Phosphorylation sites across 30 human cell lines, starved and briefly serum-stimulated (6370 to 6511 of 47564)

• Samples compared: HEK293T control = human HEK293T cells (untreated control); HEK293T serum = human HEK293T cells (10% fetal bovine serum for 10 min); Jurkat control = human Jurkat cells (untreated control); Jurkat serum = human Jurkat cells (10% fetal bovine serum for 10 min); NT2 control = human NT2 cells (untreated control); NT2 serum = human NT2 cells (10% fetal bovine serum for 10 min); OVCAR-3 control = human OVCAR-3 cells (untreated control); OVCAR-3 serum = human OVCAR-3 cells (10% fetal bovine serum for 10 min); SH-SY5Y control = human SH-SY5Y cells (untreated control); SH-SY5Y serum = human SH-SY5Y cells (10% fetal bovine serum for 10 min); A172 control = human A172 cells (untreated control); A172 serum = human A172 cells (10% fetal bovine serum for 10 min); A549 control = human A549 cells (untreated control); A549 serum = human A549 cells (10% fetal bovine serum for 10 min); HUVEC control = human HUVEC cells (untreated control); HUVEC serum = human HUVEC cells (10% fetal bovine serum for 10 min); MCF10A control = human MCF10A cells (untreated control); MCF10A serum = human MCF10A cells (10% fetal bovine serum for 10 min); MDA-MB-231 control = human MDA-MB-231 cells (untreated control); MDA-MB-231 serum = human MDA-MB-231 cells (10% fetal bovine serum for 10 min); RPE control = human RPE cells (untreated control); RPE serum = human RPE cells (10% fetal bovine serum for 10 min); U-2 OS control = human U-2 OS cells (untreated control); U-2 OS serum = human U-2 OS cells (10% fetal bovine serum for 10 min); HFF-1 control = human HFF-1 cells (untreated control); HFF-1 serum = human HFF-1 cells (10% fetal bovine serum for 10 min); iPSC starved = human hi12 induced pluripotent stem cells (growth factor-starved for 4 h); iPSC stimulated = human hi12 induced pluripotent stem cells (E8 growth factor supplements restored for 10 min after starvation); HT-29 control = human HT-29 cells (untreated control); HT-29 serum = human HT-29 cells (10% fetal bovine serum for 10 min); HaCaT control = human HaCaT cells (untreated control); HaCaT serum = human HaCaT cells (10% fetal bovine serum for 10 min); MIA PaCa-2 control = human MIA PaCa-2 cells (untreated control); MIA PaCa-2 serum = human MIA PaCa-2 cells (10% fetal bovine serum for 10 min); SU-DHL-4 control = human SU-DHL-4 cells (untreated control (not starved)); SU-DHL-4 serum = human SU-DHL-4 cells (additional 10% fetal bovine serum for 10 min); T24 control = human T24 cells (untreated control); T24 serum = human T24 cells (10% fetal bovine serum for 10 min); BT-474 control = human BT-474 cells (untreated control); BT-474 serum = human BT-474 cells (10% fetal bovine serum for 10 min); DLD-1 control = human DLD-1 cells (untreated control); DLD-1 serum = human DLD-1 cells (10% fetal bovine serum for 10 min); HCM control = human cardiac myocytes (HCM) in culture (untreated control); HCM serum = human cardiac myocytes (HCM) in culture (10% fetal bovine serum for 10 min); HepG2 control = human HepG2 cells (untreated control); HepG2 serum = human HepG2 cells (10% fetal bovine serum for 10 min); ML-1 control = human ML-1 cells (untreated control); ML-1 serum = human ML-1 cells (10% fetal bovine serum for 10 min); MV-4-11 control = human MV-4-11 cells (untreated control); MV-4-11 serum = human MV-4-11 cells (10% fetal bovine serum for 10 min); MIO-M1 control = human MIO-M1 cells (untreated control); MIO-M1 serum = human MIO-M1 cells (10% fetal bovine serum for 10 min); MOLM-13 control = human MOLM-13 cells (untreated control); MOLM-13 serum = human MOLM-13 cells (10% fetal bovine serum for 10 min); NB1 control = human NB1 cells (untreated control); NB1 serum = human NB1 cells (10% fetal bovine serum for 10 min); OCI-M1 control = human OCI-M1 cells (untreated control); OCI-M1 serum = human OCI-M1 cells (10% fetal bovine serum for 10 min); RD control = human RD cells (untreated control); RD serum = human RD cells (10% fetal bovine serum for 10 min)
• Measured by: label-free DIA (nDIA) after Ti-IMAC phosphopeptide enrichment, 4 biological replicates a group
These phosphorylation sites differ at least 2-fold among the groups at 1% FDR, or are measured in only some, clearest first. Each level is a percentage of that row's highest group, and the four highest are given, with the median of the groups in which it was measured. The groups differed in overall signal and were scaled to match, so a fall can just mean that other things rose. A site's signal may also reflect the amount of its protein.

Gene	Site	Protein id	Protein name	Levels
INPP5F	S827	Q9Y2H2	Phosphatidylinositide phosphatase SAC2	NB1 control (100), NB1 serum (96), A172 serum (73), A172 control (72), median of 52 (10)
PLEC	T2886	Q15149	Plectin	HFF-1 control (100), ML-1 serum (79), ML-1 control (76), MCF10A serum (72), median of 38 (22)
PLPP3	S297	O14495	Phospholipid phosphatase 3	HCM serum (100), HCM control (40), HFF-1 serum (28), RPE serum (10), median of 42 (2)
CLASP2	S455	O75122	CLIP-associating protein 2	SU-DHL-4 control (100), MIO-M1 serum (87), NB1 serum (85), SU-DHL-4 serum (83), median of 60 (39)
NCOR1	S158	O75376	Nuclear receptor corepressor 1	HFF-1 control (100), HT-29 serum (93), MV-4-11 serum (93), MV-4-11 control (91), median of 58 (51)
ARFGEF1	S1580	Q9Y6D6	Brefeldin A-inhibited guanine nucleotide-exchange protein 1	iPSC stimulated (100), OVCAR-3 serum (89), OVCAR-3 control (76), HT-29 serum (68), median of 48 (8)
CD2AP	S249	Q9Y5K6	CD2-associated protein	HepG2 serum (100), HepG2 control (89), HT-29 control (28), DLD-1 control (25), median of 26 (6)
NAV1	S391	Q8NEY1	Neuron navigator 1	RPE control (100), HFF-1 control (94), NB1 serum (85), RPE serum (80), median of 46 (28)
POLR1G	S172	O15446	DNA-directed RNA polymerase I subunit RPA34	iPSC stimulated (100), iPSC starved (98), NT2 control (96), T24 control (95), median of 50 (53)
LIMD1	S421	Q9UGP4	LIM domain-containing protein 1	HUVEC serum (100), HUVEC control (89), BT-474 serum (74), BT-474 control (66), median of 56 (21)
UBE4B	S383	O95155	Ubiquitin conjugation factor E4 B	RD serum (100), RD control (95), U-2 OS serum (65), MIO-M1 serum (58), median of 36 (5)
PIEZO1	S1636	Q92508	Piezo-type mechanosensitive ion channel component 1	HFF-1 control (100), HFF-1 serum (87), HCM serum (62), HCM control (60), median of 30 (23)
TMEM238	S124	C9JI98	Transmembrane protein 238	BT-474 control (100), MDA-MB-231 serum (81), HT-29 control (71), A549 serum (64), median of 22 (26)
MYH10	S641	P35580	Myosin-10	HepG2 serum (100), HepG2 control (99), HCM control (68), NB1 control (58), median of 50 (10)
C1orf174	S217	Q8IYL3	UPF0688 protein C1orf174	HepG2 control (100), HepG2 serum (56), iPSC stimulated (45), DLD-1 control (41), median of 36 (16)
ZNF462	S1166	Q96JM2	Zinc finger protein 462	iPSC stimulated (100), iPSC starved (97), NT2 control (70), SH-SY5Y control (65), median of 50 (10)
FILIP1L	S921	Q4L180	Filamin A-interacting protein 1-like	HUVEC control (100), HUVEC serum (88), A172 control (33), A172 serum (33), median of 24 (10)
RB1CC1	S222	Q8TDY2	RB1-inducible coiled-coil protein 1	T24 serum (100), MIA PaCa-2 control (67), MIA PaCa-2 serum (59), HaCaT serum (53), median of 38 (15)
CCDC85C	S246	A6NKD9	Coiled-coil domain-containing protein 85C	HaCaT control (100), HaCaT serum (73), OVCAR-3 control (68), MCF10A control (59), median of 52 (21)
OSBPL6	S44	Q9BZF3	Oxysterol-binding protein-related protein 6	HEK293T control (100), T24 serum (71), NT2 control (48), T24 control (46), median of 36 (6)
ZEB2	S784	O60315	Zinc finger E-box-binding homeobox 2	MV-4-11 control (100), MV-4-11 serum (98), MOLM-13 serum (61), MOLM-13 control (54), median of 34 (4)
MYCN	T58	P04198	N-myc proto-oncogene protein	NB1 serum (100), NB1 control (96), NT2 control (65), NT2 serum (55), median of 54 (12)
MYCN	S62	P04198	N-myc proto-oncogene protein	NB1 serum (100), NB1 control (96), NT2 control (65), NT2 serum (55), median of 54 (12)
EEA1	S356	Q15075	Early endosome antigen 1	HFF-1 control (100), HFF-1 serum (51), HUVEC control (23), MDA-MB-231 control (23), median of 50 (4)
KIF13B	S1391	Q9NQT8	Kinesin-like protein KIF13B	HT-29 control (100), HT-29 serum (91), BT-474 control (66), HepG2 control (60), median of 60 (10)
TASOR2	S19	Q5VWN6	Protein TASOR 2	OCI-M1 serum (100), OCI-M1 control (100), MOLM-13 control (50), MOLM-13 serum (47), median of 52 (12)
PSIP1	S106	O75475	PC4 and SFRS1-interacting protein	SU-DHL-4 serum (100), MIA PaCa-2 control (94), T24 serum (83), MIA PaCa-2 serum (81), median of 22 (28)
ARID3A	S372	Q99856	AT-rich interactive domain-containing protein 3A	HepG2 serum (100), HepG2 control (72), MV-4-11 control (32), MV-4-11 serum (32), median of 36 (3)
NUAK1	S455	O60285	NUAK family SNF1-like kinase 1	MIO-M1 control (100), A172 serum (97), A172 control (96), MIO-M1 serum (76), median of 42 (9)
ZNF444	S18	Q8N0Y2	Zinc finger protein 444	OCI-M1 control (100), OCI-M1 serum (85), iPSC stimulated (55), SH-SY5Y control (41), median of 36 (4)
CTTN	S322	Q14247	Src substrate cortactin	HCM control (100), HCM serum (68), HFF-1 control (57), HT-29 control (40), median of 28 (9)
RALGAPA1	S1004	Q6GYQ0	Ral GTPase-activating protein subunit alpha-1	Jurkat control (100), Jurkat serum (95), NB1 control (50), HepG2 control (46), median of 46 (8)
AKAP11	S18	Q9UKA4	A-kinase anchor protein 11	MIO-M1 serum (100), HCM serum (95), MDA-MB-231 serum (68), A172 serum (57), median of 60 (19)
ARAF	T181	P10398	Serine/threonine-protein kinase A-Raf	MIO-M1 serum (100), HCM serum (98), BT-474 serum (88), HFF-1 serum (77), median of 58 (18)
EPB41L2	S647	O43491	Band 4.1-like protein 2	HCM control (100), HCM serum (99), MIO-M1 serum (51), MIO-M1 control (30), median of 34 (4)
RETREG3	S320	Q86VR2	Reticulophagy regulator 3	U-2 OS serum (100), OCI-M1 serum (64), OCI-M1 control (53), HUVEC serum (39), median of 46 (8)
ADD3	S64	Q9UEY8	Gamma-adducin	RD serum (100), iPSC stimulated (99), DLD-1 control (94), RD control (91), median of 20 (60)
SLC43A2	S274	Q8N370	Large neutral amino acids transporter small subunit 4	HCM serum (100), HCM control (73), RPE serum (36), MIA PaCa-2 serum (27), median of 36 (6)
AHNAK	S177	Q09666	Neuroblast differentiation-associated protein AHNAK	HUVEC control (100), HUVEC serum (99), HFF-1 control (92), HFF-1 serum (91), median of 60 (23)
ZC3H11A	S738	O75152	Zinc finger CCCH domain-containing protein 11A	Jurkat control (100), Jurkat serum (98), NT2 control (60), NT2 serum (52), median of 46 (22)
ZKSCAN1	S548	P17029	Zinc finger protein with KRAB and SCAN domains 1	BT-474 serum (100), BT-474 control (87), SH-SY5Y serum (71), MV-4-11 serum (51), median of 50 (20)
DPF2	T248	Q92785	Zinc finger protein ubi-d4	U-2 OS serum (100), U-2 OS control (53), iPSC stimulated (53), MOLM-13 serum (40), median of 56 (10)
SH3RF3	S775	Q8TEJ3	E3 ubiquitin-protein ligase SH3RF3	HCM control (100), HCM serum (67), MCF10A control (53), HFF-1 control (42), median of 24 (19)
PLEKHA6	Y492	Q9Y2H5	Pleckstrin homology domain-containing family A member 6	MCF10A control (100), MCF10A serum (77), BT-474 control (29), BT-474 serum (28), median of 28 (6)
SMAD3	T8	P84022	Mothers against decapentaplegic homolog 3	HFF-1 control (100), HUVEC control (91), HCM control (88), RPE control (80), median of 56 (16)
ITPRID2	S593	P28290	Protein ITPRID2	HT-29 control (100), HT-29 serum (52), HUVEC serum (34), DLD-1 control (28), median of 52 (5)
MAP4K4	S649	O95819	Mitogen-activated protein kinase kinase kinase kinase 4	HCM control (100), HCM serum (46), SH-SY5Y control (44), MDA-MB-231 control (43), median of 36 (5)
OSBPL7	S272	Q9BZF2	Oxysterol-binding protein-related protein 7	HaCaT control (100), HaCaT serum (90), HFF-1 control (51), HT-29 control (50), median of 58 (13)
PHRF1	S1124	Q9P1Y6	PHD and RING finger domain-containing protein 1	HT-29 serum (100), HT-29 control (87), SU-DHL-4 control (59), DLD-1 control (46), median of 60 (19)
GBF1	S1781	Q92538	Golgi-specific brefeldin A-resistance guanine nucleotide exchange factor 1	HUVEC control (100), RPE control (80), HUVEC serum (75), HFF-1 control (70), median of 52 (34)
INCENP	S275	Q9NQS7	Inner centromere protein	iPSC stimulated (100), HaCaT control (97), iPSC starved (95), BT-474 control (94), median of 60 (35)
ATF6	S16	P18850	Cyclic AMP-dependent transcription factor ATF-6 alpha	MCF10A serum (100), RPE serum (78), MIO-M1 serum (38), HFF-1 serum (37), median of 48 (6)
MACF1	S2006	Q9UPN3	Microtubule-actin cross-linking factor 1, isoforms 1/2/3/4/5	RD control (100), T24 serum (75), RD serum (70), HCM control (69), median of 24 (24)
CCDC88A	S233	Q3V6T2	Girdin	HCM control (100), HUVEC control (66), HUVEC serum (56), HCM serum (56), median of 54 (25)
MAP4K4	S800	O95819	Mitogen-activated protein kinase kinase kinase kinase 4	HFF-1 control (100), HUVEC control (77), MCF10A control (73), HCM control (57), median of 42 (27)
PTPN7	S143	P35236	Tyrosine-protein phosphatase non-receptor type 7	MOLM-13 serum (100), MOLM-13 control (88), OCI-M1 serum (64), OCI-M1 control (49), median of 14 (27)
PLCG1	Y783	P19174	1-phosphatidylinositol 4,5-bisphosphate phosphodiesterase gamma-1	HCM serum (100), HFF-1 serum (70), MIO-M1 serum (64), iPSC stimulated (53), median of 54 (11)
SETD1A	T388	O15047	Histone-lysine N-methyltransferase SETD1A	HCM serum (100), HFF-1 serum (56), BT-474 serum (51), RPE serum (35), median of 28 (4)
CHD4	T1545	Q14839	Chromodomain-helicase-DNA-binding protein 4	HT-29 serum (100), HT-29 control (97), NT2 serum (85), Jurkat control (80), median of 54 (43)
MGRN1	S337	O60291	E3 ubiquitin-protein ligase MGRN1	MV-4-11 serum (100), MV-4-11 control (56), ML-1 serum (37), HCM serum (33), median of 42 (6)
USP5	S785	P45974	Ubiquitin carboxyl-terminal hydrolase 5	HFF-1 control (100), HT-29 control (100), ML-1 control (93), MCF10A serum (92), median of 44 (41)
TASOR2	S1220	Q5VWN6	Protein TASOR 2	MV-4-11 control (100), MV-4-11 serum (75), RD control (59), ML-1 serum (53), median of 34 (13)
HELB	S1058	Q8NG08	DNA helicase B	iPSC stimulated (100), iPSC starved (99), HEK293T control (96), HEK293T serum (74), median of 54 (13)
WDR13	S116	Q9H1Z4	WD repeat-containing protein 13	DLD-1 control (100), DLD-1 serum (83), HCM control (71), BT-474 serum (69), median of 48 (26)
YEATS2	T407	Q9ULM3	YEATS domain-containing protein 2	NT2 control (100), NT2 serum (98), NB1 serum (84), NB1 control (79), median of 50 (36)
BCL7C	S97	Q8WUZ0	B-cell CLL/lymphoma 7 protein family member C	A172 serum (100), MDA-MB-231 serum (59), MCF10A serum (45), MV-4-11 serum (43), median of 60 (16)
DMWD	S495	Q09019	Dystrophia myotonica WD repeat-containing protein	HCM serum (100), ML-1 serum (95), HFF-1 control (88), HCM control (87), median of 54 (24)
MYO9B	S1115	Q13459	Unconventional myosin-IXb	SU-DHL-4 control (100), SU-DHL-4 serum (88), MIA PaCa-2 serum (54), HaCaT control (48), median of 56 (3)
YEATS2	S627	Q9ULM3	YEATS domain-containing protein 2	NT2 control (100), NT2 serum (86), HEK293T control (62), HEK293T serum (61), median of 60 (29)
MSL2	S566	Q9HCI7	E3 ubiquitin-protein ligase MSL2	MV-4-11 control (100), MV-4-11 serum (96), SU-DHL-4 serum (69), Jurkat serum (66), median of 50 (10)
ZNF507	S95	Q8TCN5	Zinc finger protein 507	OVCAR-3 serum (100), OVCAR-3 control (78), Jurkat control (39), Jurkat serum (24), median of 48 (10)
ARID5B	S566	Q14865	AT-rich interactive domain-containing protein 5B	HFF-1 serum (100), HCM serum (41), RPE serum (30), HFF-1 control (26), median of 32 (9)
USP36	S682	Q9P275	Ubiquitin carboxyl-terminal hydrolase 36	NT2 control (100), iPSC stimulated (100), iPSC starved (88), NT2 serum (80), median of 58 (15)
PHIP	S683	Q8WWQ0	PH-interacting protein	BT-474 control (100), Jurkat serum (94), iPSC starved (93), HEK293T serum (90), median of 60 (43)
FILIP1L	T986	Q4L180	Filamin A-interacting protein 1-like	HUVEC control (100), HUVEC serum (83), HepG2 control (77), HepG2 serum (64), median of 34 (5)
PPP1R16A	S60	Q96I34	Protein phosphatase 1 regulatory subunit 16A	HT-29 serum (100), HT-29 control (93), HaCaT serum (39), SH-SY5Y control (34), median of 30 (7)
MTUS1	S1255	Q9ULD2	Microtubule-associated tumor suppressor 1	A549 serum (100), A549 control (64), OVCAR-3 serum (46), DLD-1 serum (45), median of 26 (7)
PLEKHG2	S482	Q9H7P9	Pleckstrin homology domain-containing family G member 2	OVCAR-3 control (100), OVCAR-3 serum (95), ML-1 serum (24), ML-1 control (21), median of 40 (6)
LSR	T336	Q86X29	Lipolysis-stimulated lipoprotein receptor	HT-29 control (100), HT-29 serum (87), DLD-1 control (39), iPSC stimulated (31), median of 30 (11)
GTF2I	T558	P78347	General transcription factor II-I	NT2 control (100), SU-DHL-4 control (91), SH-SY5Y control (79), OCI-M1 control (79), median of 52 (38)
ARHGEF12	S599	Q9NZN5	Rho guanine nucleotide exchange factor 12	HCM serum (100), BT-474 control (90), HFF-1 control (74), ML-1 serum (69), median of 42 (6)
MICAL1	S617	Q8TDZ2	[F-actin]-monooxygenase MICAL1	HFF-1 serum (100), HCM serum (87), HCM control (66), NB1 serum (65), median of 58 (13)
SHTN1	S534	A0MZ66	Shootin-1	A549 control (100), A549 serum (87), HepG2 control (75), BT-474 control (74), median of 46 (17)
AHNAK2	S3986	Q8IVF2	Protein AHNAK2	HCM control (100), HCM serum (60), HaCaT control (41), HaCaT serum (34), median of 26 (7)
CASKIN2	S708	Q8WXE0	Caskin-2	OVCAR-3 serum (100), NB1 serum (82), HUVEC control (72), OVCAR-3 control (63), median of 40 (18)
SHANK3	S558	Q9BYB0	SH3 and multiple ankyrin repeat domains protein 3	HUVEC serum (100), HUVEC control (92), HepG2 serum (9), HepG2 control (7), median of 44 (3)
DOT1L	T900	Q8TEK3	Histone-lysine N-methyltransferase, H3 lysine-79 specific	NB1 serum (100), NB1 control (96), MOLM-13 control (87), HepG2 control (87), median of 54 (29)
NEU3	S417	Q9UQ49	Sialidase-3	OCI-M1 control (100), OCI-M1 serum (75), SU-DHL-4 control (17), NB1 control (15), median of 36 (3)
GPRIN3	S32	Q6ZVF9	G protein-regulated inducer of neurite outgrowth 3	A549 control (100), A549 serum (97), ML-1 control (40), NB1 control (32), median of 24 (6)
MED14	S986	O60244	Mediator of RNA polymerase II transcription subunit 14	Jurkat serum (100), A549 control (96), iPSC stimulated (83), DLD-1 control (81), median of 60 (48)
IQGAP1	S330	P46940	Ras GTPase-activating-like protein IQGAP1	A172 control (100), A172 serum (87), MIO-M1 control (53), MIO-M1 serum (53), median of 60 (15)
CTAGE1	Y488	Q96RT6	cTAGE family member 2	BT-474 control (100), BT-474 serum (86), RPE control (83), HepG2 control (79), median of 32 (11)
USP54	S481	Q70EL1	Ubiquitin carboxyl-terminal hydrolase 54	OVCAR-3 control (100), MIA PaCa-2 control (96), U-2 OS control (81), MIA PaCa-2 serum (81), median of 60 (19)
NKX2-1	S254	P43699	Homeobox protein Nkx-2.1	ML-1 serum (100), ML-1 control (98), Jurkat serum (14), Jurkat control (13), median of 10 (8)
RALGAPA1	S861	Q6GYQ0	Ral GTPase-activating protein subunit alpha-1	NB1 serum (100), NB1 control (96), SH-SY5Y control (95), HepG2 control (78), median of 60 (24)
CDK11B	S589	P21127	Cyclin-dependent kinase 11B	SU-DHL-4 control (100), NT2 control (100), SU-DHL-4 serum (99), SH-SY5Y control (69), median of 56 (8)
GSE1	S710	Q14687	Genetic suppressor element 1	SH-SY5Y control (100), OCI-M1 control (95), OCI-M1 serum (88), SH-SY5Y serum (86), median of 40 (20)
ZBTB2	S167	Q8N680	Zinc finger and BTB domain-containing protein 2	MOLM-13 control (100), MOLM-13 serum (96), NT2 control (84), HEK293T control (79), median of 44 (17)
TXNDC9	S188	O14530	Thioredoxin domain-containing protein 9	A172 control (100), A172 serum (90), MDA-MB-231 serum (75), MDA-MB-231 control (74), median of 54 (29)
BCL11A	S630	Q9H165	BCL11 transcription factor A	SU-DHL-4 control (100), SU-DHL-4 serum (77), MOLM-13 control (41), MOLM-13 serum (40), median of 30 (11)
ANKHD1	S1670	Q8IWZ3	Ankyrin repeat and KH domain-containing protein 1	MIA PaCa-2 control (100), HEK293T control (97), Jurkat control (96), A549 control (96), median of 52 (47)
SPAG9	S594	O60271	C-Jun-amino-terminal kinase-interacting protein 4	MIO-M1 serum (100), HEK293T control (92), HEK293T serum (52), MDA-MB-231 control (49), median of 52 (8)
PDE8A	S457	O60658	High affinity cAMP-specific and IBMX-insensitive 3',5'-cyclic phosphodiesterase 8A	MIO-M1 serum (100), MIO-M1 control (60), A549 serum (59), A549 control (55), median of 54 (18)
CARMIL1	S1254	Q5VZK9	F-actin-uncapping protein LRRC16A	HCM serum (100), MCF10A control (65), HT-29 serum (60), HCM control (60), median of 42 (14)
MEAK7	S425	Q6P9B6	MTOR-associated protein MEAK7	MDA-MB-231 serum (100), MDA-MB-231 control (89), MCF10A serum (75), T24 serum (52), median of 56 (11)
NUMA1	S1830	Q14980	Nuclear mitotic apparatus protein 1	OCI-M1 control (100), OCI-M1 serum (93), Jurkat control (64), Jurkat serum (54), median of 46 (11)
DYNC1LI2	S407	O43237	Cytoplasmic dynein 1 light intermediate chain 2	HUVEC control (100), HUVEC serum (93), T24 control (89), OVCAR-3 control (73), median of 42 (37)
CDK11B	S283	P21127	Cyclin-dependent kinase 11B	OVCAR-3 serum (100), MOLM-13 control (88), U-2 OS serum (88), Jurkat serum (85), median of 60 (22)
CLIP2	S314	Q9UDT6	CAP-Gly domain-containing linker protein 2	HCM control (100), MIA PaCa-2 control (92), MIO-M1 control (77), A172 control (67), median of 32 (14)
KIF4A	T1161	O95239	Chromosome-associated kinesin KIF4A	MIO-M1 control (100), DLD-1 control (99), MDA-MB-231 control (81), BT-474 control (72), median of 54 (23)
GULP1	T208	Q9UBP9	PTB domain-containing engulfment adapter protein 1	HFF-1 serum (100), ML-1 serum (48), iPSC stimulated (45), iPSC starved (39), median of 42 (7)
PLK4	S421	O00444	Serine/threonine-protein kinase PLK4	U-2 OS serum (100), U-2 OS control (73), Jurkat serum (58), DLD-1 serum (54), median of 50 (18)
RPRD2	S930	Q5VT52	Regulation of nuclear pre-mRNA domain-containing protein 2	SU-DHL-4 serum (100), HaCaT control (91), HEK293T control (91), SU-DHL-4 control (67), median of 34 (12)
USP34	S3406	Q70CQ2	Ubiquitin carboxyl-terminal hydrolase 34	HepG2 control (100), HepG2 serum (98), A549 control (47), A172 control (46), median of 60 (27)
CD2AP	S458	Q9Y5K6	CD2-associated protein	HT-29 serum (100), HUVEC control (100), HT-29 control (95), RPE control (87), median of 60 (25)
RANBP2	T1412	P49792	E3 SUMO-protein ligase RanBP2	NT2 control (100), iPSC stimulated (88), iPSC starved (80), MIO-M1 control (74), median of 52 (14)
CELSR1	S2871	Q9NYQ6	Cadherin EGF LAG seven-pass G-type receptor 1	RPE serum (100), RPE control (88), MCF10A serum (78), A549 control (67), median of 28 (13)
SF3A1	T383	Q15459	Splicing factor 3A subunit 1	OCI-M1 serum (100), OCI-M1 control (76), MOLM-13 serum (57), MV-4-11 serum (56), median of 58 (13)
TCF12	T285	Q99081	Transcription factor 12	NB1 serum (100), SH-SY5Y serum (70), OCI-M1 serum (66), OCI-M1 control (65), median of 56 (16)
CRTC3	S370	Q6UUV7	CREB-regulated transcription coactivator 3	HFF-1 control (100), HFF-1 serum (66), HCM control (41), MIO-M1 control (41), median of 60 (15)
SLC19A1	S5	P41440	Reduced folate transporter	NB1 serum (100), MIA PaCa-2 serum (96), iPSC stimulated (90), NB1 control (88), median of 40 (44)
WASHC2A	S1328	Q641Q2	WASH complex subunit 2A	MCF10A serum (100), ML-1 serum (78), RPE serum (71), DLD-1 serum (43), median of 42 (8)
CDKL5	S407	O76039	Cyclin-dependent kinase-like 5	HT-29 serum (100), A549 serum (92), iPSC stimulated (68), HT-29 control (58), median of 52 (14)
ARHGAP17	S667	Q68EM7	Rho GTPase-activating protein 17	HUVEC control (100), HFF-1 control (90), T24 control (53), ML-1 control (52), median of 60 (17)
MTCL1	S901	Q9Y4B5	Microtubule cross-linking factor 1	HCM control (100), HCM serum (89), MIA PaCa-2 serum (88), A549 control (69), median of 38 (32)
CSTF2	S310	P33240	Cleavage stimulation factor subunit 2	MDA-MB-231 serum (100), T24 control (57), OVCAR-3 serum (57), MIO-M1 serum (46), median of 42 (11)
RSRC2	S17	Q7L4I2	Arginine/serine-rich coiled-coil protein 2	SU-DHL-4 control (100), SU-DHL-4 serum (83), MIA PaCa-2 control (73), MIA PaCa-2 serum (67), median of 56 (18)
ARHGEF12	S341	Q9NZN5	Rho guanine nucleotide exchange factor 12	HFF-1 serum (100), HT-29 serum (95), HT-29 control (89), RPE serum (74), median of 60 (17)
TNRC18	S1857	O15417	Trinucleotide repeat-containing gene 18 protein	HFF-1 control (100), HFF-1 serum (91), HaCaT control (87), MCF10A control (79), median of 60 (43)
ZNF512B	S409	Q96KM6	Zinc finger protein 512B	HEK293T control (100), OVCAR-3 control (90), OVCAR-3 serum (89), HaCaT control (70), median of 46 (4)
RAD23B	T155	P54727	UV excision repair protein RAD23 homolog B	NB1 control (100), NB1 serum (93), HCM serum (66), HFF-1 serum (55), median of 54 (23)
IRS2	S731	Q9Y4H2	Insulin receptor substrate 2	SH-SY5Y serum (100), SH-SY5Y control (99), HT-29 serum (99), OVCAR-3 serum (98), median of 44 (45)
RNF169	S693	Q8NCN4	E3 ubiquitin-protein ligase RNF169	SU-DHL-4 serum (100), OCI-M1 serum (95), MCF10A serum (95), OCI-M1 control (67), median of 50 (11)
MAPKBP1	S1198	O60336	Mitogen-activated protein kinase-binding protein 1	HFF-1 control (100), HFF-1 serum (67), RPE control (45), HaCaT control (44), median of 44 (12)
BCL9L	S25	Q86UU0	B-cell CLL/lymphoma 9-like protein	ML-1 control (100), ML-1 serum (94), NB1 serum (82), NB1 control (77), median of 60 (4)
ARAP3	S1380	Q8WWN8	Arf-GAP with Rho-GAP domain, ANK repeat and PH domain-containing protein 3	HUVEC control (100), HUVEC serum (97), MCF10A serum (40), RPE serum (31), median of 42 (9)
AKAP11	T1136	Q9UKA4	A-kinase anchor protein 11	HFF-1 control (100), HCM serum (81), HCM control (71), RPE control (65), median of 44 (19)
RRP8	S223	O43159	Ribosomal RNA-processing protein 8	HaCaT control (100), HaCaT serum (94), HT-29 control (70), HT-29 serum (69), median of 60 (17)
STX7	S45	O15400	Syntaxin-7	SU-DHL-4 control (100), SU-DHL-4 serum (93), HUVEC control (56), HUVEC serum (47), median of 60 (8)
SEMA4B	S830	Q9NPR2	Semaphorin-4B	iPSC stimulated (100), DLD-1 serum (94), A172 serum (85), iPSC starved (82), median of 60 (13)
GRAMD2B	S72	Q96HH9	GRAM domain-containing protein 2B	MIO-M1 serum (100), HFF-1 serum (100), HCM serum (85), HFF-1 control (82), median of 28 (46)
HTT	S419	P42858	Huntingtin	SU-DHL-4 control (100), MOLM-13 control (84), MIA PaCa-2 serum (77), ML-1 serum (54), median of 40 (18)